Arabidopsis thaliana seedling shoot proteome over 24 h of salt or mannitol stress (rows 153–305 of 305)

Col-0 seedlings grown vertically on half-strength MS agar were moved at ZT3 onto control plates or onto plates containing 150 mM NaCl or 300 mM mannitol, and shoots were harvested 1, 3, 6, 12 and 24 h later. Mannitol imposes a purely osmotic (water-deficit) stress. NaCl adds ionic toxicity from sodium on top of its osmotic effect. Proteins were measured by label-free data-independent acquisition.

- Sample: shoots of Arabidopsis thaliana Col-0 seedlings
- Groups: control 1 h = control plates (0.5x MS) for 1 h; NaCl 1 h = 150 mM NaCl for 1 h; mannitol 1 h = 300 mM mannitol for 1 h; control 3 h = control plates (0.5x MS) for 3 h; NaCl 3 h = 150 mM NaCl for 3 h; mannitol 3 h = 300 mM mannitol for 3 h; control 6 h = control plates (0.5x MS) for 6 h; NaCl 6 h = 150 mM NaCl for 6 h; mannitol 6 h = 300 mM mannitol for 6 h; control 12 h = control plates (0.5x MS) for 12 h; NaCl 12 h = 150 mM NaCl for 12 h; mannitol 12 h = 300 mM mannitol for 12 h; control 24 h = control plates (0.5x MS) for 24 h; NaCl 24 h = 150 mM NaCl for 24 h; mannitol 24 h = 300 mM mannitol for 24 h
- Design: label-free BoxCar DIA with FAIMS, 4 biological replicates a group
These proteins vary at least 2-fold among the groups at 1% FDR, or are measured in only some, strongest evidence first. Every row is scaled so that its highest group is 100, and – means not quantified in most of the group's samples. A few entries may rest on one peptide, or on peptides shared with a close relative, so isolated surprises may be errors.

symbol	protein	control 1 h	NaCl 1 h	mannitol 1 h	control 3 h	NaCl 3 h	mannitol 3 h	control 6 h	NaCl 6 h	mannitol 6 h	control 12 h	NaCl 12 h	mannitol 12 h	control 24 h	NaCl 24 h	mannitol 24 h
At2g46220	DUF2358 family protein (DUF2358)	70	100	81	56	58	64	54	48	62	52	47	49	60	54	27
DHAR1	Glutathione S-transferase DHAR1, mitochondrial	47	59	62	57	58	62	60	66	71	88	82	91	81	100	95
TTM3	Triphosphate tunnel metalloenzyme 3	78	78	78	74	98	75	77	87	100	52	40	41	41	52	60
RGGB	RGG repeats nuclear RNA binding protein B	100	69	71	42	35	76	76	55	54	33	26	31	30	41	37
PGL1	Probable 6-phosphogluconolactonase 1	20	34	35	53	36	30	31	32	24	88	39	90	77	100	66
At1g14345	NAD(P)-linked oxidoreductase superfamily protein	75	100	81	41	46	83	54	44	69	27	19	20	41	37	23
PIN7	Auxin efflux carrier component 7	69	100	67	71	69	64	82	73	71	74	48	46	77	44	22
RPS28C	Small ribosomal subunit protein eS28x	100	78	84	84	85	83	77	96	98	41	51	36	46	59	53
APR3	5'-adenylylsulfate reductase 3, chloroplastic	70	100	78	76	66	68	52	56	36	61	61	34	72	83	24
At5g59540	1-aminocyclopropane-1-carboxylate oxidase homolog 12	55	20	67	63	87	89	54	69	94	96	100	97	79	55	76
HIPP34	Heavy metal-associated isoprenylated plant protein 34	21	–	50	–	32	–	–	25	28	100	79	80	75	–	63
CSLC6	Probable xyloglucan glycosyltransferase 6	85	100	49	63	46	60	59	73	56	54	40	45	54	57	24
PRA1F3	PRA1 family protein F3	23	46	62	61	45	61	38	79	46	65	85	82	50	64	100
UCH3	Ubiquitin carboxyl-terminal hydrolase 3	57	82	47	56	47	57	64	47	100	26	23	30	29	51	30
At1g49730	Probable receptor-like protein kinase At1g49730	94	75	76	86	71	100	86	82	82	47	39	35	74	76	31
AT2G37050	Leucine-rich repeat protein kinase family protein	79	77	37	100	68	72	73	95	60	20	52	26	27	22	34
At1g28610	GDSL esterase/lipase At1g28610	26	24	39	39	44	39	32	40	46	93	100	79	51	41	54
At3g59040	Pentatricopeptide repeat-containing protein At3g59040	73	53	60	85	71	100	61	54	65	48	44	35	51	34	27
GUN4	Tetrapyrrole-binding protein, chloroplastic	75	90	87	87	81	82	65	53	78	71	50	46	100	52	40
CPSF30	30-kDa cleavage and polyadenylation specificity factor 30	68	65	58	68	69	81	90	90	100	41	32	34	54	56	42
At1g49740	PLC-like phosphodiesterases superfamily protein	65	79	52	100	83	61	42	76	69	44	37	54	48	65	26
OTU5	OVARIAN TUMOR DOMAIN-containing deubiquitinating enzyme 5	74	86	74	36	42	67	100	58	42	39	29	38	26	52	42
At1g69460	Transmembrane emp24 domain-containing protein p24delta10	80	66	69	100	60	49	51	68	64	43	45	30	38	25	40
VSR1	Vacuolar-sorting receptor 1	59	40	29	61	51	44	46	54	64	63	94	88	78	55	100
BAC2	Mitochondrial arginine transporter BAC2	–	–	–	–	–	–	–	–	–	–	–	29	–	–	100
SK2	Shikimate kinase 2, chloroplastic	88	67	54	100	92	93	65	76	82	55	41	34	64	70	24
At3g18390	CRS1 / YhbY (CRM) domain-containing protein	65	82	81	67	94	67	58	63	64	72	60	57	100	25	53
COR47	Dehydrin COR47	42	55	42	41	44	52	44	54	57	66	79	83	45	79	100
CPK30	Calcium-dependent protein kinase 30	75	84	50	69	54	79	100	88	44	48	26	31	38	40	39
At5g12410	THUMP domain-containing protein	59	62	68	78	60	100	73	85	83	43	31	36	48	44	39
TIP41L	TIP41-like protein	88	65	35	92	79	81	92	97	84	33	26	37	73	100	64
URE	Urease	37	31	46	45	31	58	28	24	38	95	89	88	88	67	100
BON1	Protein BONZAI 1	46	39	35	79	55	61	52	64	60	66	87	75	67	84	100
CBSCBSPB3	CBS domain-containing protein CBSCBSPB3	91	67	76	92	88	100	89	98	88	41	37	44	67	84	68
At1g09310	plant/protein (Protein of unknown function%2C DUF538)	52	54	54	49	47	54	60	58	53	52	66	78	63	100	97
PYD1	Dihydropyrimidine dehydrogenase (NADP(+)), chloroplastic	48	46	51	52	62	55	50	57	66	76	80	84	65	66	100
WNK1	Serine/threonine-protein kinase WNK1	100	83	67	94	75	82	70	78	74	44	38	39	43	48	50
PER42	Peroxidase 42	49	74	50	38	48	59	59	100	68	59	65	47	61	27	38
XTH22	Xyloglucan endotransglucosylase/hydrolase protein 22	77	85	75	100	67	55	69	44	52	61	28	40	53	59	48
ARAC4/ARAC5/ARAC3	Rac-like GTP-binding protein ARAC4	76	100	67	80	70	56	53	48	56	71	63	71	50	39	35
At4g34290	SWIB/MDM2 domain superfamily protein	89	89	70	68	74	100	86	94	89	66	47	56	65	63	47
BAM1	Beta-amylase 1, chloroplastic	52	35	51	53	56	45	47	39	44	42	54	59	54	88	100
At1g21660	Chaperone DnaJ-domain superfamily protein	50	37	41	62	59	52	36	59	60	96	100	84	86	60	87
AT2G19680	Mitochondrial ATP synthase subunit G protein	56	73	46	91	60	92	89	79	100	25	–	30	41	53	51
At1g05270	TraB family protein	–	–	–	–	–	–	–	–	–	39	–	–	26	77	100
PRA1B2	PRA1 family protein B2	47	100	88	52	34	75	78	42	36	51	33	36	49	76	46
CIPK26	CBL-interacting serine/threonine-protein kinase 26	48	44	72	50	52	57	31	40	42	99	67	100	82	47	49
LACS8	Long chain acyl-CoA synthetase 8	54	50	36	51	51	47	54	69	53	47	68	73	66	72	100
PCMP-H14	Putative pentatricopeptide repeat-containing protein At5g40405	99	72	81	75	51	82	88	100	78	30	38	48	58	44	52
APR1	5'-adenylylsulfate reductase 1, chloroplastic	62	100	84	74	61	80	56	75	32	74	49	27	68	51	38
ARL8A	ADP-ribosylation factor-like protein 8a	100	78	60	70	63	68	59	85	74	63	28	28	59	55	45
At5g66720	Probable protein phosphatase 2C 80	99	64	59	77	100	100	66	80	87	31	57	34	46	43	43
VPS41	Vacuolar protein sorting-associated protein 41 homolog	52	45	52	54	59	45	45	53	74	83	100	89	58	38	67
AT4G29520.1	nucleophosmin	92	70	80	87	88	88	93	100	89	34	39	48	56	81	52
TAF15	Transcription initiation factor TFIID subunit 15	–	–	100	–	–	56	29	–	91	–	–	44	–	27	–
IGMT4	Indole glucosinolate O-methyltransferase 4	53	53	64	48	53	76	61	55	97	58	53	100	45	47	95
AT2G23670.1	homolog of Synechocystis YCF37	93	72	73	86	100	95	71	76	83	77	64	55	50	65	46
PATL5	Patellin-5	80	62	60	100	71	88	61	77	79	57	75	60	59	33	34
AT1G70480.1	OBP32pep%2C putative (DUF220)	93	92	74	96	84	99	91	100	78	58	37	35	49	67	51
At2g30620	Histone H1.2	58	40	41	80	74	61	53	100	73	31	40	32	51	50	61
PPA1	Soluble inorganic pyrophosphatase 1	100	90	89	70	64	78	91	88	69	38	45	41	49	62	47
At4g17550	Putative glycerol-3-phosphate transporter 4	51	54	57	55	65	49	51	69	52	78	92	92	76	97	100
CRK10	Cysteine-rich receptor-like protein kinase 10	74	90	67	48	43	100	98	62	64	55	27	42	50	88	65
AT1G09500	NAD(P)-binding Rossmann-fold superfamily protein	61	53	32	40	51	55	42	41	39	40	72	100	49	96	99
RNS2	Ribonuclease 2	44	68	37	58	49	56	68	57	43	68	66	77	76	90	100
At1g10850	Leucine-rich repeat protein kinase family protein	–	91	–	–	–	–	–	–	–	–	–	–	34	39	100
REM19	B3 domain-containing protein REM19	77	80	90	85	85	82	80	100	93	62	77	81	60	50	44
PME25	Probable pectinesterase/pectinesterase inhibitor 25	73	93	100	76	53	79	84	74	60	56	29	29	45	50	30
At2g25310	ER membrane protein complex subunit-like protein (DUF2012)	89	96	64	61	85	98	94	100	96	42	43	32	41	70	57
GDH2	Glutamate dehydrogenase 2	57	52	49	64	59	59	63	65	75	73	74	74	63	66	100
AT1G44835	YbaK/aminoacyl-tRNA synthetase-associated domain-containing protein	67	63	84	88	63	72	83	91	100	41	38	47	58	64	41
TIP1-2	Aquaporin TIP1-2	56	38	35	89	57	50	50	72	30	92	81	87	100	51	95
DJ1F	DJ-1 protein homolog F	48	80	100	50	63	72	64	64	50	44	32	45	51	58	57
TATB	Sec-independent protein translocase protein TATB, chloroplastic	100	60	86	78	56	70	59	83	77	44	36	42	53	65	32
At2g03430	Ankyrin repeat family protein	39	62	44	32	40	56	32	44	60	100	82	95	74	67	51
SEC23A	Protein transport protein SEC23 A	87	48	55	80	93	68	100	96	97	45	63	32	50	50	46
GPA1	Guanine nucleotide-binding protein alpha-1 subunit	90	53	100	68	76	62	57	60	72	56	83	60	50	30	51
CSY3	Citrate synthase 3, peroxisomal	48	53	47	73	71	65	58	72	63	62	81	77	57	96	100
FQR1	NAD(P)H dehydrogenase (quinone) FQR1	38	51	61	59	63	49	50	51	77	86	72	100	72	81	79
GAE6	UDP-glucuronate 4-epimerase 6	86	60	47	100	85	74	92	98	70	60	50	34	63	65	37
CYP71B26	Cytochrome P450 71B26	50	46	49	71	67	66	62	68	62	73	95	84	59	80	100
At3g02710	ARM repeat superfamily protein	42	33	47	61	55	39	38	40	45	79	99	100	68	50	81
AT1G30470	SIT4 phosphatase-associated family protein	82	82	74	73	52	74	100	78	89	37	38	35	42	76	78
DEGP7	Protease Do-like 7	95	67	100	75	90	88	92	67	85	49	50	66	57	32	50
GGH2	Gamma-glutamyl hydrolase 2	57	58	48	54	55	62	51	64	79	100	90	91	58	64	75
At1g77122	At1g77122	82	63	80	85	100	69	76	88	71	50	47	56	49	62	46
PLC2	Phosphoinositide phospholipase C 2	55	52	51	62	59	57	47	57	60	85	100	86	70	53	80
TTG1	Protein TRANSPARENT TESTA GLABRA 1	100	85	78	93	82	95	90	84	79	45	46	45	71	62	67
rps18	Small ribosomal subunit protein bS18c	49	100	73	66	64	81	56	68	56	58	42	58	70	72	46
At3g17770	Dihydroxyacetone kinase	77	89	76	73	83	90	77	100	98	55	47	74	65	92	97
At3g03980	NADPH-dependent aldehyde reductase-like protein, chloroplastic	81	84	72	80	67	100	78	95	91	75	53	46	65	100	70
STL1	Probable glycosyltransferase STELLO1	51	100	80	39	42	43	93	34	38	68	78	57	64	54	48
At1g33040	Nascent polypeptide-associated complex subunit alpha-like protein 5	75	100	55	74	57	98	92	89	73	59	35	40	63	89	43
EMB2750	Pentatricopeptide repeat-containing protein At3g06430, chloroplastic	83	100	87	85	72	89	78	62	50	75	61	53	69	58	34
RPL34A	Large ribosomal subunit protein eL34z	75	100	74	78	60	73	83	70	62	60	49	47	61	67	50
RPS31	Small ribosomal subunit protein bTHXc	84	94	97	75	83	95	72	76	100	58	62	60	64	56	48
VIII-1	Myosin-1	81	100	88	71	43	88	75	73	39	60	38	47	49	41	48
P5CSB	Delta-1-pyrroline-5-carboxylate synthase B	48	37	40	53	63	43	39	47	50	64	100	91	64	59	92
LSF1	Phosphoglucan phosphatase LSF1, chloroplastic	84	57	75	50	75	45	43	53	54	81	100	90	83	75	76
NUDT20	Nudix hydrolase 20, chloroplastic	99	93	100	92	72	89	89	90	68	50	68	54	55	56	45
NAD7	NADH dehydrogenase [ubiquinone] iron-sulfur protein 2	60	58	73	62	59	52	41	47	57	92	76	100	73	72	75
CXE12	Probable carboxylesterase 12	61	56	49	56	59	58	60	58	59	68	70	70	71	75	100
PRA1F2	PRA1 family protein F2	35	50	50	59	50	38	54	56	34	64	65	75	69	58	100
At5g50100	Uncharacterized protein At5g50100, chloroplastic	61	75	64	70	73	75	50	63	54	61	67	71	80	93	100
SAC6	Phosphoinositide phosphatase SAC6	77	100	79	55	52	75	73	56	71	48	36	42	49	73	45
REC3	Protein REDUCED CHLOROPLAST COVERAGE 3	100	86	73	87	66	70	83	77	50	86	54	39	74	44	43
At2g33590	NAD(P)-binding Rossmann-fold superfamily protein	52	67	65	52	48	82	58	56	54	73	74	88	75	77	100
AKR4C9	NADPH-dependent aldo-keto reductase, chloroplastic	47	51	38	51	52	49	42	42	38	58	71	64	66	100	71
At1g50920	Nucleolar GTP-binding protein 1	71	100	74	71	74	54	72	61	68	88	51	38	53	60	39
AT4G12320.1	cytochrome P450%2C family 706%2C subfamily A%2C polypeptide 6	74	54	71	74	78	100	58	82	96	45	45	46	57	60	61
IQD2	Protein IQ-DOMAIN 2	78	85	87	90	95	84	100	80	66	56	50	51	64	62	42
GPX2	Probable glutathione peroxidase 2	85	75	62	88	86	91	90	94	100	57	46	52	63	92	68
RIDA	Reactive Intermediate Deaminase A, chloroplastic	67	88	79	74	68	100	80	80	78	62	44	52	57	80	52
CRTISO	Prolycopene isomerase, chloroplastic	79	83	80	81	77	82	88	100	87	39	41	39	54	67	41
TFCA	Tubulin-folding cofactor A	100	42	51	73	97	67	65	82	93	47	60	68	57	62	59
NDB1	External alternative NAD(P)H-ubiquinone oxidoreductase B1, mitochondrial	54	63	60	52	56	75	44	55	66	94	84	88	76	84	100
At5g13560	structural maintenance of chromosomes protein	98	73	65	81	100	86	93	86	100	64	68	56	61	58	44
ALA1	Phospholipid-transporting ATPase 1	81	83	80	83	67	89	100	73	74	49	53	55	53	64	73
FPS2	Farnesyl pyrophosphate synthase 2	89	100	80	100	84	86	71	85	66	49	79	38	50	49	63
AT4G23470	PLAC8 family protein	81	100	63	51	61	60	78	60	70	42	43	51	49	49	58
OMR1	Threonine dehydratase biosynthetic, chloroplastic	73	100	97	78	60	75	74	59	60	89	59	61	99	74	44
PMAT1	Phenolic glucoside malonyltransferase 1	44	54	50	60	69	60	52	55	62	74	62	85	59	100	86
GBSS1	Granule-bound starch synthase 1, chloroplastic/amyloplastic	100	90	72	78	57	74	79	81	70	59	49	49	81	65	48
At1g07040	2-oxoadipate dioxygenase/decarboxylase, chloroplastic	68	45	48	62	63	39	49	50	39	67	92	100	63	82	96
UGT72B1	UDP-glycosyltransferase 72B1	56	49	46	60	53	52	56	61	65	76	70	68	64	86	100
At1g36730	Probable eukaryotic translation initiation factor 5-1	67	74	83	52	59	46	53	44	48	98	80	100	82	71	77
PCK1	Phosphoenolpyruvate carboxykinase (ATP) 1	50	56	61	49	49	53	66	55	61	71	72	84	80	74	100
At5g34940	Heparanase-like protein 3	79	65	49	71	80	67	78	88	100	41	40	45	54	76	54
AT1G34220.2	Regulator of Vps4 activity in the MVB pathway protein	65	66	67	51	69	49	70	54	67	83	100	87	77	89	93
CYP71B6	Cytochrome P450 71B6	51	56	59	54	55	59	55	48	62	54	62	73	53	73	100
At3g15260	Probable protein phosphatase 2C 39	58	100	59	42	51	57	74	47	48	53	46	54	50	63	56
RAD23D	Ubiquitin receptor RAD23d	100	87	76	69	72	79	86	78	76	53	48	50	53	70	58
SMT1	Cycloartenol-C-24-methyltransferase	82	100	89	73	74	75	76	79	68	56	45	48	61	76	45
NANA	Aspartic proteinase NANA, chloroplast	68	89	97	53	43	55	55	44	41	100	78	75	90	59	63
AGO4	Protein argonaute 4	81	100	76	81	58	89	81	90	70	60	47	54	67	80	58
LPEAT1	Lysophospholipid acyltransferase LPEAT1	50	78	63	60	61	58	53	54	59	100	94	92	77	76	90
AT5G14030.1	translocon-associated protein beta (TRAPB) family protein	95	71	96	83	78	93	100	90	61	52	47	53	65	79	59
PIN3	Auxin efflux carrier component 3	98	93	100	86	97	91	99	98	95	75	58	55	93	68	46
At2g20760	Clathrin light chain 1	97	88	100	72	62	85	76	71	70	67	49	62	51	46	52
At4g17560	Large ribosomal subunit protein bL19cz	92	89	92	89	81	100	80	76	96	56	62	51	54	64	50
MDAR3	Monodehydroascorbate reductase 3	74	83	54	64	73	83	100	85	97	59	47	71	61	97	97
FLU	Protein FLUORESCENT IN BLUE LIGHT, chloroplastic	58	47	62	57	71	62	56	64	70	100	96	98	72	62	72
At5g27450	Mevalonate kinase	98	99	100	66	72	89	71	63	88	67	55	69	49	46	49
NAA10	N-terminal acetyltransferase A complex catalytic subunit NAA10	80	72	100	44	71	70	95	62	73	62	64	50	59	61	63
AT3G05900	neurofilament protein-like protein	68	49	56	72	82	57	59	66	78	72	100	92	76	71	74
At5g63280	C2H2-like zinc finger protein	66	48	54	52	65	60	59	72	89	100	89	90	68	70	75
CCT6B	T-complex protein 1 subunit zeta 2	68	64	86	75	55	98	51	53	46	100	78	93	90	66	49
RAD23C	Ubiquitin receptor RAD23c	64	47	55	71	97	64	53	82	89	67	100	89	95	59	75
CBSX2	CBS domain-containing protein CBSX2, chloroplastic	49	60	61	45	72	48	52	46	62	100	95	90	77	70	88
STR16	Thiosulfate sulfurtransferase 16, chloroplastic	50	68	62	58	68	62	53	73	71	93	84	82	100	94	83
PHOS34	Universal stress protein PHOS34	90	100	78	64	72	87	96	70	88	70	58	48	52	80	63
KTI5	Kunitz trypsin inhibitor 5	49	56	65	53	60	53	64	60	66	77	96	85	62	61	100
PSBQ1	Oxygen-evolving enhancer protein 3-1, chloroplastic	64	63	78	67	78	67	49	71	74	88	100	92	74	60	72